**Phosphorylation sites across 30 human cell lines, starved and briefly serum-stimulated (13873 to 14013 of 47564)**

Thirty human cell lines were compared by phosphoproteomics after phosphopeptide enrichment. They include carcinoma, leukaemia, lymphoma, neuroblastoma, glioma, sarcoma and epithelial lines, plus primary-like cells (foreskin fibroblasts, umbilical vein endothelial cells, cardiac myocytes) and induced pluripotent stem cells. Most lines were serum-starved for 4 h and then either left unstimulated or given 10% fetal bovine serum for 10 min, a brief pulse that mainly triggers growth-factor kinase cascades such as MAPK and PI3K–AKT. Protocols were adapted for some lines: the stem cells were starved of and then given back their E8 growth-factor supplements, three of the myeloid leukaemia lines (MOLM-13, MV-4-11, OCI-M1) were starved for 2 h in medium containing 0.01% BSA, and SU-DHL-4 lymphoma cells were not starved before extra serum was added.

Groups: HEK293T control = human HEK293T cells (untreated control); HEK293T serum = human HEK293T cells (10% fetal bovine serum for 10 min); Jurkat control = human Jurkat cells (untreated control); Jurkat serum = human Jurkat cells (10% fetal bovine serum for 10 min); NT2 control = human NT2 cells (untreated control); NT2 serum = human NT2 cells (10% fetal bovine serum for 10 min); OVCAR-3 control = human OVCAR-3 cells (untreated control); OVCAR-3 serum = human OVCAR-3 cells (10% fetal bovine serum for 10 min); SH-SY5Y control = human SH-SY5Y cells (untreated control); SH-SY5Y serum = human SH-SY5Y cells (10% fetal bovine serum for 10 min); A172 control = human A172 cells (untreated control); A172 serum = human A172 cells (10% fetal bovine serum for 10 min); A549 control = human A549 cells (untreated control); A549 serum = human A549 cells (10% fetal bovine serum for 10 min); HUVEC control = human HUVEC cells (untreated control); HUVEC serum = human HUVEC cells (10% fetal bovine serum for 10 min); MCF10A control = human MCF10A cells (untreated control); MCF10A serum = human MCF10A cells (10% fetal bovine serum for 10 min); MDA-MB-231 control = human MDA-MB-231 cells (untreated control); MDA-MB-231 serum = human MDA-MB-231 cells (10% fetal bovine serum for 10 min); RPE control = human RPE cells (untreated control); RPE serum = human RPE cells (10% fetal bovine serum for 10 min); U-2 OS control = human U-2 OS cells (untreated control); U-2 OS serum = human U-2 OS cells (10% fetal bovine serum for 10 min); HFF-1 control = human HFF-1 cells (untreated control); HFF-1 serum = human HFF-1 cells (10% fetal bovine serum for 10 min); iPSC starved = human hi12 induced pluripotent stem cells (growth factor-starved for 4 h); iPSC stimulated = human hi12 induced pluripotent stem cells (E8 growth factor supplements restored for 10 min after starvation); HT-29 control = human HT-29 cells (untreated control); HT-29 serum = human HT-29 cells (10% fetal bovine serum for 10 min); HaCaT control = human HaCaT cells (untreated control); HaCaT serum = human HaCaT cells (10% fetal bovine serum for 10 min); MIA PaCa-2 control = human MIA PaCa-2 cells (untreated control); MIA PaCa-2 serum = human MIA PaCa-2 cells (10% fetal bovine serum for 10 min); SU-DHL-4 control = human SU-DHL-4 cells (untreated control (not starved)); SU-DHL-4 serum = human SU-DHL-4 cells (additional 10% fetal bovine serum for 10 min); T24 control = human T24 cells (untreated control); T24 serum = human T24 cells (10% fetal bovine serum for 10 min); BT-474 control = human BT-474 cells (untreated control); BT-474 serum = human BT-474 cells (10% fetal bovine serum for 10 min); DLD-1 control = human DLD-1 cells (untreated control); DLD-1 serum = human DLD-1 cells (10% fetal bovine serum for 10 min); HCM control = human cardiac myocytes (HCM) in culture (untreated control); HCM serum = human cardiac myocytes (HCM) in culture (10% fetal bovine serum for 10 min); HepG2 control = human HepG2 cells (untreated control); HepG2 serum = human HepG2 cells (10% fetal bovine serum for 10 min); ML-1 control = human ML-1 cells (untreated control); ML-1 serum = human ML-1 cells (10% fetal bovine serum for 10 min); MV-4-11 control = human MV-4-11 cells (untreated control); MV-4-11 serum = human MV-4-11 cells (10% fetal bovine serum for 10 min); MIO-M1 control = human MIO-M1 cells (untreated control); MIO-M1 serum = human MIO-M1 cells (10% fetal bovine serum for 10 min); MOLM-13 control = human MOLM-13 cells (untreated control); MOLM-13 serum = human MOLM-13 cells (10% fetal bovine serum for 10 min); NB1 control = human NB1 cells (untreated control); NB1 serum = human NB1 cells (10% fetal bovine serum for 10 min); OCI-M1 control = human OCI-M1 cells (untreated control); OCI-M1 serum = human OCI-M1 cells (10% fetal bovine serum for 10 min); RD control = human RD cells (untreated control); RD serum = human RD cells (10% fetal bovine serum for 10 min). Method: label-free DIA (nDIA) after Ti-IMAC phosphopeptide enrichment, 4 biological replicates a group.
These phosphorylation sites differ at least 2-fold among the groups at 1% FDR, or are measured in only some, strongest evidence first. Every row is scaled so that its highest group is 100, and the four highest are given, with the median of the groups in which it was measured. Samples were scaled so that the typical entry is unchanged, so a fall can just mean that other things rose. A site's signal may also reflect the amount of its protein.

KDM4B S920, Lysine-specific demethylase 4B [O94953] — SU-DHL-4 control (100), SU-DHL-4 serum (64), OCI-M1 serum (59), OCI-M1 control (53), median of 12 (16)
DPH1 S207, 2-(3-amino-3-carboxypropyl)histidine synthase subunit 1 [Q9BZG8] — RD control (100), MOLM-13 control (91), DLD-1 control (85), MOLM-13 serum (84), median of 52 (13)
BRD8 S621, Bromodomain-containing protein 8 [Q9H0E9] — MIO-M1 serum (100), MIO-M1 control (89), HaCaT serum (80), SH-SY5Y control (74), median of 54 (42)
ARHGAP35 S970, Rho GTPase-activating protein 35 [Q9NRY4] — RPE serum (100), RPE control (86), A549 control (56), A549 serum (55), median of 60 (30)
LRRC47 Y257, Leucine-rich repeat-containing protein 47 [Q8N1G4] — MIA PaCa-2 serum (100), HFF-1 serum (94), MIA PaCa-2 control (89), HFF-1 control (79), median of 22 (24)
RC3H1 S863, Roquin-1 [Q5TC82] — Jurkat serum (100), iPSC stimulated (96), A549 control (77), iPSC starved (76), median of 52 (24)
SYNE2 S4157, Nesprin-2 [Q8WXH0] — HaCaT control (100), BT-474 control (95), BT-474 serum (93), HT-29 serum (77), median of 16 (37)
UBE2O S322, (E3-independent) E2 ubiquitin-conjugating enzyme [Q9C0C9] — SU-DHL-4 control (100), SU-DHL-4 serum (94), Jurkat control (58), MOLM-13 control (44), median of 36 (20)
SYNJ1 S1318, Synaptojanin-1 [O43426] — A172 control (100), HCM control (95), A172 serum (84), NB1 control (63), median of 56 (22)
PRKCA T497, Protein kinase C alpha type [P17252] — HCM control (100), SH-SY5Y serum (84), ML-1 control (84), RPE control (82), median of 60 (28)
AHNAK S793, Neuroblast differentiation-associated protein AHNAK [Q09666] — HFF-1 serum (100), HCM serum (73), HFF-1 control (53), HCM control (48), median of 32 (17)
PRUNE2 S1264, Protein prune homolog 2 [Q8WUY3] — NB1 serum (100), NB1 control (94), HCM serum (27), HCM control (18), median of 18 (4)
TTC7A S182, Tetratricopeptide repeat protein 7A [Q9ULT0] — MV-4-11 control (100), ML-1 control (86), MV-4-11 serum (84), ML-1 serum (80), median of 44 (22)
TXNRD1 T413, Thioredoxin reductase 1, cytoplasmic [Q16881] — A549 control (100), A549 serum (87), MIA PaCa-2 control (66), MIA PaCa-2 serum (61), median of 50 (8)
LIMD1 S211, LIM domain-containing protein 1 [Q9UGP4] — MCF10A serum (100), U-2 OS serum (69), HFF-1 serum (69), HUVEC serum (62), median of 40 (13)
NHSL3 S612, NHS-like protein 3 [Q9P206] — HaCaT serum (100), RPE serum (89), MCF10A serum (55), T24 serum (41), median of 46 (9)
ARHGEF18 S1264, Rho guanine nucleotide exchange factor 18 [Q6ZSZ5] — HCM control (100), MDA-MB-231 control (87), BT-474 control (86), DLD-1 control (84), median of 24 (40)
PPFIBP1 T538, Liprin-beta-1 [Q86W92] — OVCAR-3 control (100), OVCAR-3 serum (94), RPE control (49), MCF10A control (35), median of 34 (14)
KAT7 S138, Histone acetyltransferase KAT7 [O95251] — BT-474 control (100), iPSC stimulated (86), iPSC starved (63), BT-474 serum (47), median of 32 (15)
SYNJ1 T1220, Synaptojanin-1 [O43426] — HFF-1 control (100), A172 control (67), HCM control (57), T24 control (54), median of 58 (21)
STON2 S762, Stonin-2 [Q8WXE9] — OVCAR-3 control (100), OVCAR-3 serum (99), OCI-M1 serum (73), OCI-M1 control (72), median of 22 (9)
ABLIM1 S455, Actin-binding LIM protein 1 [O14639] — U-2 OS serum (100), U-2 OS control (53), HEK293T control (52), OVCAR-3 control (43), median of 42 (12)
SORBS1 S89, Sorbin and SH3 domain-containing protein 1 [Q9BX66] — T24 serum (100), T24 control (79), NT2 control (44), iPSC starved (38), median of 20 (11)
PAG1 Y341, Phosphoprotein associated with glycosphingolipid-enriched microdomains 1 [Q9NWQ8] — MOLM-13 control (100), SU-DHL-4 control (81), MOLM-13 serum (73), SU-DHL-4 serum (56), median of 28 (12)
FRMD4B S778, FERM domain-containing protein 4B [Q9Y2L6] — NB1 control (100), HT-29 serum (98), HT-29 control (94), BT-474 serum (80), median of 38 (11)
HDAC4 S632, Histone deacetylase 4 [P56524] — RD serum (100), RD control (94), NB1 serum (81), HCM serum (80), median of 60 (40)
H2BC13 S37, Histone H2B type 1-L [Q99880] — MOLM-13 serum (100), MOLM-13 control (92), Jurkat control (51), SU-DHL-4 serum (51), median of 48 (8)
HDGF S132, Hepatoma-derived growth factor [P51858] — Jurkat control (100), OVCAR-3 serum (75), U-2 OS serum (72), OVCAR-3 control (71), median of 52 (8)
MKI67 S538 and/or T543, Proliferation marker protein Ki-67 [P46013] — HaCaT control (100), OVCAR-3 control (83), HaCaT serum (78), NB1 control (75), median of 56 (27)
NSD2 S614, Histone-lysine N-methyltransferase NSD2 [O96028] — SH-SY5Y control (100), SH-SY5Y serum (91), T24 control (71), MDA-MB-231 control (49), median of 40 (14)
SON S1950, Protein SON [P18583] — MV-4-11 control (100), A549 control (94), HepG2 serum (93), RPE control (89), median of 52 (41)
NR3C1 S203, Glucocorticoid receptor [P04150] — RPE serum (100), MV-4-11 serum (93), A549 control (75), U-2 OS serum (73), median of 46 (29)
ADD1 S355, Alpha-adducin [P35611] — A172 control (100), iPSC starved (94), HCM control (79), HT-29 serum (76), median of 58 (23)
LAMTOR1 S144, Ragulator complex protein LAMTOR1 [Q6IAA8] — A172 serum (100), RD serum (95), RD control (88), A172 control (67), median of 40 (15)
ABL2 S655, Tyrosine-protein kinase ABL2 [P42684] — NB1 serum (100), NT2 serum (74), NT2 control (70), MIA PaCa-2 serum (67), median of 58 (31)
RAD23A S133, UV excision repair protein RAD23 homolog A [P54725] — MV-4-11 serum (100), MCF10A control (73), MOLM-13 serum (70), MV-4-11 control (65), median of 44 (35)
CBLB S634, E3 ubiquitin-protein ligase CBL-B [Q13191] — SH-SY5Y serum (100), HCM control (92), HCM serum (81), OVCAR-3 serum (72), median of 58 (16)
PDLIM5 S134, PDZ and LIM domain protein 5 [Q96HC4] — ML-1 serum (100), HCM serum (65), HCM control (54), ML-1 control (45), median of 22 (11)
MTCL1 S263, Microtubule cross-linking factor 1 [Q9Y4B5] — HCM control (100), HFF-1 control (86), A549 control (85), RPE control (75), median of 56 (18)
RPL7L1 S63, Ribosomal protein uL30-like [Q6DKI1] — MOLM-13 control (100), MOLM-13 serum (98), HepG2 serum (43), HepG2 control (34), median of 38 (10)
BCOR S1290, BCL-6 corepressor [Q6W2J9] — HEK293T serum (100), HEK293T control (79), iPSC starved (72), iPSC stimulated (68), median of 32 (21)
RAD54L2 S1169, Helicase ARIP4 [Q9Y4B4] — Jurkat serum (100), iPSC stimulated (92), U-2 OS serum (79), MOLM-13 serum (73), median of 46 (16)
TMF1 S112, TATA element modulatory factor [P82094] — MIO-M1 control (100), A172 control (89), HaCaT control (73), MDA-MB-231 control (67), median of 58 (18)
PRRX1 S169, Paired mesoderm homeobox protein 1 [P54821] — HCM control (100), HCM serum (63), MIO-M1 serum (36), MIO-M1 control (17), median of 12 (2)
PRRC2B S1843, Protein PRRC2B [Q5JSZ5] — BT-474 control (100), RD control (99), RD serum (97), NB1 control (97), median of 54 (19)
CAVIN1 S40, Caveolae-associated protein 1 [Q6NZI2] — HUVEC serum (100), HFF-1 serum (66), A172 serum (62), HUVEC control (44), median of 26 (13)
PALM3 S155, Paralemmin-3 [A6NDB9] — U-2 OS serum (100), U-2 OS control (60), iPSC stimulated (56), A172 control (45), median of 22 (6)
PRRC2C S2143, Protein PRRC2C [Q9Y520] — MDA-MB-231 serum (100), OVCAR-3 serum (99), OCI-M1 control (96), OVCAR-3 control (95), median of 52 (44)
PARP14 S1403, Protein mono-ADP-ribosyltransferase PARP14 [Q460N5] — OCI-M1 control (100), OVCAR-3 control (89), ML-1 serum (80), U-2 OS serum (75), median of 30 (19)
STAU1 S390, Double-stranded RNA-binding protein Staufen homolog 1 [O95793] — U-2 OS serum (100), T24 serum (83), U-2 OS control (76), A172 serum (59), median of 54 (14)
APC S2146, Adenomatous polyposis coli protein [P25054] — OVCAR-3 serum (100), OCI-M1 serum (94), OCI-M1 control (88), A549 serum (87), median of 50 (30)
JPT1 S71, Jupiter microtubule associated homolog 1 [Q9UK76] — OVCAR-3 control (100), OVCAR-3 serum (93), HaCaT serum (57), HaCaT control (52), median of 58 (22)
GLE1 S99, mRNA export factor GLE1 [Q53GS7] — SH-SY5Y control (100), HEK293T control (80), SU-DHL-4 control (68), SH-SY5Y serum (65), median of 52 (25)
ZBTB21 S981, Zinc finger and BTB domain-containing protein 21 [Q9ULJ3] — Jurkat control (100), Jurkat serum (98), BT-474 control (76), HEK293T control (68), median of 60 (24)
CTNNA1 S323, Catenin alpha-1 [P35221] — HT-29 serum (100), DLD-1 control (98), HT-29 control (88), HUVEC control (76), median of 42 (26)
DENND1B S653, DENN domain-containing protein 1B [Q6P3S1] — MV-4-11 serum (100), RPE serum (98), MCF10A serum (98), MV-4-11 control (94), median of 58 (29)
AKAP12 S483, A-kinase anchor protein 12 [Q02952] — iPSC stimulated (100), A172 control (59), A172 serum (53), NB1 serum (53), median of 30 (12)
SRGAP2 S796, SLIT-ROBO Rho GTPase-activating protein 2 [O75044] — MCF10A control (100), MCF10A serum (97), U-2 OS serum (94), U-2 OS control (93), median of 34 (26)
NCKAP5L S498, Nck-associated protein 5-like [Q9HCH0] — NB1 control (100), NT2 control (89), MIO-M1 control (84), OVCAR-3 control (83), median of 58 (48)
RSRC2 S32, Arginine/serine-rich coiled-coil protein 2 [Q7L4I2] — NT2 control (100), MIA PaCa-2 serum (99), MIA PaCa-2 control (96), SU-DHL-4 control (92), median of 60 (7)
KIFBP S178, KIF-binding protein [Q96EK5] — A549 serum (100), A549 control (100), A172 serum (92), A172 control (85), median of 58 (19)
AKAP11 S433, A-kinase anchor protein 11 [Q9UKA4] — HCM control (100), HCM serum (84), NB1 serum (62), MDA-MB-231 control (62), median of 60 (17)
ZC3H13 S1240, Zinc finger CCCH domain-containing protein 13 [Q5T200] — MIA PaCa-2 serum (100), MIA PaCa-2 control (77), T24 serum (72), HaCaT serum (70), median of 48 (8)
TAF9 S196, Transcription initiation factor TFIID subunit 9 [Q16594] — Jurkat serum (100), OCI-M1 control (97), Jurkat control (93), OCI-M1 serum (80), median of 60 (36)
NBR1 S590, Next to BRCA1 gene 1 protein [Q14596] — HCM control (100), HCM serum (91), HepG2 serum (66), OCI-M1 serum (56), median of 60 (15)
NKTR S379, NK-tumor recognition protein [P30414] — SU-DHL-4 control (100), SU-DHL-4 serum (97), HaCaT control (76), HT-29 serum (71), median of 58 (20)
LMNA S307, Prelamin-A/C [P02545] — HFF-1 serum (100), HFF-1 control (95), MCF10A control (53), HaCaT control (50), median of 26 (26)
LCP1 S406, Plastin-2 [P13796] — SU-DHL-4 serum (100), SU-DHL-4 control (94), MOLM-13 serum (39), MOLM-13 control (37), median of 16 (15)
CAD S1823, Multifunctional protein CAD [P27708] — A549 serum (100), A549 control (74), HEK293T control (67), SH-SY5Y control (63), median of 48 (15)
CCDC86 S69, Coiled-coil domain-containing protein 86 [Q9H6F5] — Jurkat serum (100), Jurkat control (89), NT2 control (72), HEK293T control (60), median of 58 (18)
ABRAXAS1 S336, BRCA1-A complex subunit Abraxas 1 [Q6UWZ7] — U-2 OS serum (100), U-2 OS control (87), iPSC stimulated (75), SU-DHL-4 serum (69), median of 54 (15)
H1-10 S31, Histone H1.10 [Q92522] — SU-DHL-4 control (100), HaCaT control (91), SU-DHL-4 serum (91), HaCaT serum (88), median of 58 (8)
MN1 S950, Transcriptional activator MN1 [Q10571] — NT2 control (100), U-2 OS control (88), NT2 serum (66), U-2 OS serum (63), median of 20 (3)
ZNF574 S113, Zinc finger protein 574 [Q6ZN55] — OCI-M1 serum (100), OCI-M1 control (88), iPSC stimulated (79), iPSC starved (74), median of 54 (16)
ZNF687 S215, Zinc finger protein 687 [Q8N1G0] — MIA PaCa-2 control (100), iPSC stimulated (75), NT2 serum (72), MCF10A serum (72), median of 44 (28)
USP6NL S391, USP6 N-terminal-like protein [Q92738] — SH-SY5Y control (100), SH-SY5Y serum (72), OVCAR-3 control (48), NT2 control (41), median of 46 (12)
AASDH S649, Beta-alanine-activating enzyme [Q4L235] — MIA PaCa-2 serum (100), SU-DHL-4 serum (82), HepG2 serum (54), MDA-MB-231 serum (51), median of 54 (13)
BCL2L13 S426, Bcl-2-like protein 13 [Q9BXK5] — ML-1 control (100), NB1 control (96), NB1 serum (93), OVCAR-3 serum (87), median of 56 (12)
WARS1 S467, Tryptophan--tRNA ligase, cytoplasmic [P23381] — ML-1 serum (100), ML-1 control (94), MIA PaCa-2 serum (90), MCF10A control (70), median of 60 (7)
CABIN1 T2156, Calcineurin-binding protein cabin-1 [Q9Y6J0] — Jurkat control (100), Jurkat serum (89), MV-4-11 serum (61), U-2 OS serum (59), median of 58 (11)
MDC1 T654, Mediator of DNA damage checkpoint protein 1 [Q14676] — MIO-M1 serum (100), A172 serum (99), OCI-M1 control (77), SH-SY5Y serum (70), median of 36 (29)
CRYBG1 S737, Beta/gamma crystallin domain-containing protein 1 [Q9Y4K1] — HaCaT serum (100), MCF10A control (100), HaCaT control (97), MCF10A serum (81), median of 38 (10)
CCDC88C S1591, Protein Daple [Q9P219] — BT-474 control (100), BT-474 serum (83), NB1 control (61), iPSC starved (44), median of 30 (12)
CUL9 S976, Cullin-9 [Q8IWT3] — SH-SY5Y control (100), SH-SY5Y serum (80), OCI-M1 control (40), BT-474 serum (38), median of 34 (15)
DEAF1 T171, Deformed epidermal autoregulatory factor 1 homolog [O75398] — Jurkat control (100), DLD-1 serum (81), T24 serum (67), MV-4-11 control (65), median of 34 (20)
BRSK2 S435, Serine/threonine-protein kinase BRSK2 [Q8IWQ3] — A172 control (100), RD serum (81), A172 serum (81), OCI-M1 serum (70), median of 30 (33)
RAI2 S510, Retinoic acid-induced protein 2 [Q9Y5P3] — HCM control (100), HCM serum (83), BT-474 control (30), BT-474 serum (9), median of 8 (2)
CNNM2 S749, Metal transporter CNNM2 [Q9H8M5] — HEK293T control (100), HepG2 serum (91), SH-SY5Y control (59), HepG2 control (52), median of 28 (19)
RSF1 S1245, Remodeling and spacing factor 1 [Q96T23] — OVCAR-3 serum (100), OVCAR-3 control (91), NT2 serum (65), iPSC starved (61), median of 36 (9)
NPAT S207, Protein NPAT [Q14207] — NT2 control (100), NT2 serum (98), SU-DHL-4 control (95), MOLM-13 control (93), median of 60 (51)
AKT3 S34, RAC-gamma serine/threonine-protein kinase [Q9Y243] — A172 control (100), NB1 control (95), MIO-M1 control (77), HUVEC control (59), median of 32 (26)
GOLIM4 S222, Golgi integral membrane protein 4 [O00461] — HFF-1 control (100), HFF-1 serum (92), HCM control (69), HCM serum (58), median of 16 (8)
TAF3 T343, Transcription initiation factor TFIID subunit 3 [Q5VWG9] — SU-DHL-4 control (100), SU-DHL-4 serum (93), OCI-M1 control (24), Jurkat control (24), median of 28 (10)
SMARCC2 T548, SWI/SNF complex subunit SMARCC2 [Q8TAQ2] — U-2 OS serum (100), HFF-1 serum (82), T24 serum (74), HCM serum (62), median of 60 (28)
ZC3HAV1 S492, Zinc finger CCCH-type antiviral protein 1 [Q7Z2W4] — HCM control (100), HCM serum (84), RD serum (78), RD control (72), median of 60 (12)
NCAPG S390, Condensin complex subunit 3 [Q9BPX3] — SH-SY5Y control (100), SH-SY5Y serum (91), U-2 OS serum (54), U-2 OS control (53), median of 58 (23)
RAB33B S98, Ras-related protein Rab-33B [Q9H082] — HUVEC serum (100), HUVEC control (71), OVCAR-3 serum (64), SU-DHL-4 serum (43), median of 34 (12)
HNRNPA3 S370, Heterogeneous nuclear ribonucleoprotein A3 [P51991] — Jurkat serum (100), Jurkat control (95), HUVEC serum (95), HUVEC control (95), median of 40 (57)
PPP2R5C S497, Serine/threonine-protein phosphatase 2A 56 kDa regulatory subunit gamma isoform [Q13362] — SH-SY5Y control (100), HCM serum (100), MIO-M1 serum (99), HCM control (97), median of 60 (44)
DENND4A S1151, C-myc promoter-binding protein [Q7Z401] — HepG2 serum (100), HepG2 control (94), HCM serum (72), ML-1 serum (69), median of 56 (16)
ARHGAP21 S1527, Rho GTPase-activating protein 21 [Q5T5U3] — HaCaT control (100), HEK293T control (82), MDA-MB-231 control (75), T24 control (67), median of 52 (16)
NHSL3 S504, NHS-like protein 3 [Q9P206] — HT-29 serum (100), HT-29 control (99), MCF10A control (69), HaCaT control (60), median of 50 (15)
MAP1B S1076, Microtubule-associated protein 1B [P46821] — SH-SY5Y control (100), NB1 control (90), SH-SY5Y serum (85), iPSC stimulated (69), median of 34 (22)
VCL S346, Vinculin [P18206] — OVCAR-3 control (100), RPE control (99), HFF-1 control (93), MIO-M1 control (81), median of 48 (36)
P2RY2 T330, P2Y purinoceptor 2 [P41231] — BT-474 control (100), BT-474 serum (91), MOLM-13 control (75), MOLM-13 serum (55), median of 20 (9)
PRAG1 S867, Inactive tyrosine-protein kinase PRAG1 [Q86YV5] — A549 control (100), A549 serum (79), MOLM-13 control (65), MV-4-11 serum (64), median of 32 (18)
IRF2BPL S639, Probable E3 ubiquitin-protein ligase IRF2BPL [Q9H1B7] — RPE control (100), RPE serum (82), SH-SY5Y control (60), T24 control (57), median of 60 (19)
MAP1S S547, Microtubule-associated protein 1S [Q66K74] — NB1 control (100), HCM control (97), BT-474 control (89), HT-29 control (74), median of 28 (35)
GFPT2 S244, Glutamine--fructose-6-phosphate aminotransferase [isomerizing] 2 [O94808] — HCM control (100), HCM serum (100), MIO-M1 serum (71), ML-1 serum (40), median of 30 (22)
BSDC1 T107, BSD domain-containing protein 1 [Q9NW68] — OCI-M1 serum (100), OCI-M1 control (90), RD serum (56), OVCAR-3 serum (51), median of 28 (16)
PAK6 T99, Serine/threonine-protein kinase PAK 6 [Q9NQU5] — MCF10A serum (100), MCF10A control (87), DLD-1 control (58), DLD-1 serum (58), median of 18 (24)
RAD54L2 S1172, Helicase ARIP4 [Q9Y4B4] — Jurkat serum (100), iPSC stimulated (92), MOLM-13 serum (88), U-2 OS serum (79), median of 46 (14)
WASHC2A T331, WASH complex subunit 2A [Q641Q2] — A172 control (100), U-2 OS serum (99), Jurkat serum (81), Jurkat control (57), median of 56 (10)
EIF3J S127, Eukaryotic translation initiation factor 3 subunit J [O75822] — HaCaT control (100), MIA PaCa-2 control (77), HaCaT serum (69), MIA PaCa-2 serum (57), median of 60 (21)
CD44 S697, CD44 antigen [P16070] — MIA PaCa-2 serum (100), MCF10A control (64), MDA-MB-231 serum (59), RPE serum (53), median of 26 (5)
SAMD1 T444, Sterile alpha motif domain-containing protein 1 [Q6SPF0] — OCI-M1 serum (100), OCI-M1 control (98), T24 serum (41), T24 control (35), median of 22 (10)
NPM3 S13, Nucleoplasmin-3 [O75607] — SU-DHL-4 control (100), iPSC starved (97), OCI-M1 control (96), SU-DHL-4 serum (82), median of 60 (26)
FAM193A S666, Protein FAM193A [P78312] — NT2 control (100), RPE control (98), MV-4-11 serum (93), NT2 serum (90), median of 56 (46)
ATP11A S738, Phospholipid-transporting ATPase IH [P98196] — SU-DHL-4 control (100), SU-DHL-4 serum (96), MV-4-11 control (20), MV-4-11 serum (18), median of 30 (5)
IQGAP1 S2, Ras GTPase-activating-like protein IQGAP1 [P46940] — HFF-1 control (100), HFF-1 serum (94), MCF10A serum (79), MCF10A control (78), median of 60 (20)
RUNDC3A S366, RUN domain-containing protein 3A [Q59EK9] — NB1 serum (100), NB1 control (89), SH-SY5Y control (26), SH-SY5Y serum (21), median of 8 (7)
SETD5 S1246, Histone-lysine N-methyltransferase SETD5 [Q9C0A6] — BT-474 control (100), BT-474 serum (96), HepG2 serum (94), HepG2 control (86), median of 54 (19)
CAMSAP2 S862, Calmodulin-regulated spectrin-associated protein 2 [Q08AD1] — NB1 serum (100), NB1 control (99), T24 serum (82), MIA PaCa-2 serum (71), median of 22 (40)
PHF8 S1021, Histone lysine demethylase PHF8 [Q9UPP1] — BT-474 serum (100), SU-DHL-4 control (72), BT-474 control (66), HEK293T serum (62), median of 60 (19)
CD2AP S510, CD2-associated protein [Q9Y5K6] — HT-29 control (100), HT-29 serum (100), SU-DHL-4 control (80), SU-DHL-4 serum (65), median of 60 (30)
ITPRID2 S591, Protein ITPRID2 [P28290] — ML-1 control (100), RD serum (79), HCM serum (77), RD control (71), median of 40 (9)
MPRIP S220, Myosin phosphatase Rho-interacting protein [Q6WCQ1] — A172 control (100), MDA-MB-231 control (91), HFF-1 control (87), A549 serum (80), median of 54 (21)
SRRM2 S1444, Serine/arginine repetitive matrix protein 2 [Q9UQ35] — RPE control (100), NT2 control (81), HepG2 control (78), SH-SY5Y serum (65), median of 46 (19)
C1orf174 S148, UPF0688 protein C1orf174 [Q8IYL3] — HEK293T control (100), MIA PaCa-2 control (96), HaCaT control (93), T24 control (90), median of 30 (17)
FLNB S833, Filamin-B [O75369] — HUVEC serum (100), HUVEC control (98), MDA-MB-231 serum (20), MDA-MB-231 control (15), median of 28 (3)
PPFIBP2 S799, Liprin-beta-2 [Q8ND30] — BT-474 control (100), HT-29 serum (74), HT-29 control (59), BT-474 serum (58), median of 24 (11)
RPP38 S12, Ribonuclease P protein subunit p38 [P78345] — MOLM-13 control (100), OCI-M1 control (99), MOLM-13 serum (92), HEK293T serum (87), median of 42 (36)
MEX3D S506, RNA-binding protein MEX3D [Q86XN8] — RD control (100), RD serum (78), OVCAR-3 serum (69), NT2 control (63), median of 44 (27)
HNRNPH1 S161, Heterogeneous nuclear ribonucleoprotein H [P31943] — SU-DHL-4 control (100), SU-DHL-4 serum (99), MOLM-13 serum (94), MOLM-13 control (85), median of 28 (13)
ACSL3 S62, Fatty acid CoA ligase Acsl3 [O95573] — HepG2 serum (100), HepG2 control (95), HT-29 serum (66), HT-29 control (63), median of 24 (10)
WIPF1 S214, WAS/WASL-interacting protein family member 1 [O43516] — SU-DHL-4 serum (100), MOLM-13 serum (84), SU-DHL-4 control (73), MOLM-13 control (67), median of 36 (4)
NDRG3 S352, Protein NDRG3 [Q9UGV2] — U-2 OS serum (100), MDA-MB-231 serum (58), MDA-MB-231 control (57), NB1 control (46), median of 6 (46)
BAIAP2L2 S478, BAR/IMD domain-containing adapter protein 2-like 2 [Q6UXY1] — MCF10A control (100), MCF10A serum (100), ML-1 serum (54), ML-1 control (53), median of 18 (6)
CAMLG S40, Guided entry of tail-anchored proteins factor CAMLG [P49069] — HEK293T control (100), HCM control (98), HT-29 control (76), HepG2 control (70), median of 36 (11)
RBL2 T642, Retinoblastoma-like protein 2 [Q08999] — MV-4-11 control (100), MV-4-11 serum (99), MOLM-13 control (81), MOLM-13 serum (78), median of 54 (14)
ASPM S392, Abnormal spindle-like microcephaly-associated protein [Q8IZT6] — U-2 OS serum (100), BT-474 serum (94), OCI-M1 serum (94), A172 serum (87), median of 54 (32)